Title: Proteome of human monocyte-derived mature dendritic cells after mock, HSV-1 or HSV-2 infection at 8 and 16 hours

Blood monocytes were differentiated into dendritic cells with GM-CSF and IL-4, then matured with a cocktail of IL-1β, IL-6, TNF-α and prostaglandin E2. The mature cells were mock-infected or infected with herpes simplex virus type 1 (MOI 2) or type 2 (MOI 5) and harvested 8 or 16 hours later. Both viruses carry the virion host shutoff protein vhs, which degrades host mRNAs, and the study focuses on loss of STAT3, a transcription factor downstream of IL-6 signalling. Proteins were measured by label-free LC-MS/MS against combined human and HSV-1 sequences.

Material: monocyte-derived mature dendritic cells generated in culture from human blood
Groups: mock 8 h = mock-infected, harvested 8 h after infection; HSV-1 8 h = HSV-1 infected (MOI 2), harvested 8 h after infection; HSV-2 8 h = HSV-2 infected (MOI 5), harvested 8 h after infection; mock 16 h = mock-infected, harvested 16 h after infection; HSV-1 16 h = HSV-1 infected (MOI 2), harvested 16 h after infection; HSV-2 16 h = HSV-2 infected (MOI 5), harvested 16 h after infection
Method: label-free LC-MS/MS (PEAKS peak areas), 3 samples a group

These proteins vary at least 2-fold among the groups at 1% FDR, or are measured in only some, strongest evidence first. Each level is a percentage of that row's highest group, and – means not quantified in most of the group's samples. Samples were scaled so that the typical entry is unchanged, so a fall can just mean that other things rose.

C-C motif chemokine 22 (CCL22) | mock 8 h = 100, HSV-1 8 h = 16, HSV-2 8 h = 17, mock 16 h = 100, HSV-1 16 h = 5, HSV-2 16 h = 3
Tegument protein VP16 (UL48) from Human herpesvirus 1 | mock 8 h = –, HSV-1 8 h = 26, HSV-2 8 h = 21, mock 16 h = –, HSV-1 16 h = 76, HSV-2 16 h = 100
Tyrosine-protein kinase (HCK) | mock 8 h = 94, HSV-1 8 h = 47, HSV-2 8 h = 54, mock 16 h = 100, HSV-1 16 h = 20, HSV-2 16 h = 11
G-protein coupled receptor 183 (GPR183) | mock 8 h = 91, HSV-1 8 h = 36, HSV-2 8 h = 100, mock 16 h = 99, HSV-1 16 h = 18, HSV-2 16 h = 84
Catenin (Cadherin-associated protein) alpha 1 102kDa isoform CRA_a (CTNNA1) | mock 8 h = 100, HSV-1 8 h = 46, HSV-2 8 h = 51, mock 16 h = 73, HSV-1 16 h = 21, HSV-2 16 h = 24
Immunoglobulin superfamily member 8 (IGSF8) | mock 8 h = 96, HSV-1 8 h = 66, HSV-2 8 h = 100, mock 16 h = 27, HSV-1 16 h = 19, HSV-2 16 h = 49
Tyrosine-protein kinase BTK (BTK) | mock 8 h = 28, HSV-1 8 h = 12, HSV-2 8 h = 24, mock 16 h = 24, HSV-1 16 h = 100, HSV-2 16 h = 21
YTH domain-containing family protein 2 (YTHDF2) | mock 8 h = 97, HSV-1 8 h = 72, HSV-2 8 h = 71, mock 16 h = 100, HSV-1 16 h = 37, HSV-2 16 h = 21
Choline transporter-like protein 1 (SLC44A1) | mock 8 h = 100, HSV-1 8 h = 74, HSV-2 8 h = 92, mock 16 h = 99, HSV-1 16 h = 27, HSV-2 16 h = 95
Tyrosine-protein phosphatase non-receptor type 23 (PTPN23) | mock 8 h = 29, HSV-1 8 h = 25, HSV-2 8 h = 25, mock 16 h = 31, HSV-1 16 h = 98, HSV-2 16 h = 100
Signal transducer and activator of transcription 3 (STAT3) | mock 8 h = 70, HSV-1 8 h = 52, HSV-2 8 h = 54, mock 16 h = 100, HSV-1 16 h = 33, HSV-2 16 h = 34
Kunitz-type protease inhibitor 1 (SPINT1) | mock 8 h = 76, HSV-1 8 h = 58, HSV-2 8 h = 74, mock 16 h = 100, HSV-1 16 h = 33, HSV-2 16 h = 27
Golgi resident protein GCP60 (ACBD3) | mock 8 h = 96, HSV-1 8 h = 47, HSV-2 8 h = 93, mock 16 h = 79, HSV-1 16 h = 28, HSV-2 16 h = 100
Small ubiquitin-related modifier 3 (SUMO3) | mock 8 h = 97, HSV-1 8 h = 45, HSV-2 8 h = 57, mock 16 h = 100, HSV-1 16 h = 29, HSV-2 16 h = 44
Serine/threonine-protein kinase Nek6 (NEK6) | mock 8 h = 79, HSV-1 8 h = 45, HSV-2 8 h = 42, mock 16 h = 100, HSV-1 16 h = 31, HSV-2 16 h = 36
Tyrosine-protein kinase Fgr (FGR) | mock 8 h = 100, HSV-1 8 h = 79, HSV-2 8 h = 81, mock 16 h = 99, HSV-1 16 h = 35, HSV-2 16 h = 33
Myeloid-associated differentiation marker (MYADM) | mock 8 h = 72, HSV-1 8 h = 47, HSV-2 8 h = 92, mock 16 h = 100, HSV-1 16 h = 37, HSV-2 16 h = 78

STAT3 is lower after both infections at both time points, as is the chemokine CCL22, which mature dendritic cells normally secrete to attract T cells. The Src-family kinases HCK and FGR fall most in the 16-hour infections. The HSV-1 tegument protein VP16 is not detected in mock cells. Because only HSV-1 viral sequences were searched, HSV-2 proteins can be picked up only through peptides shared with HSV-1.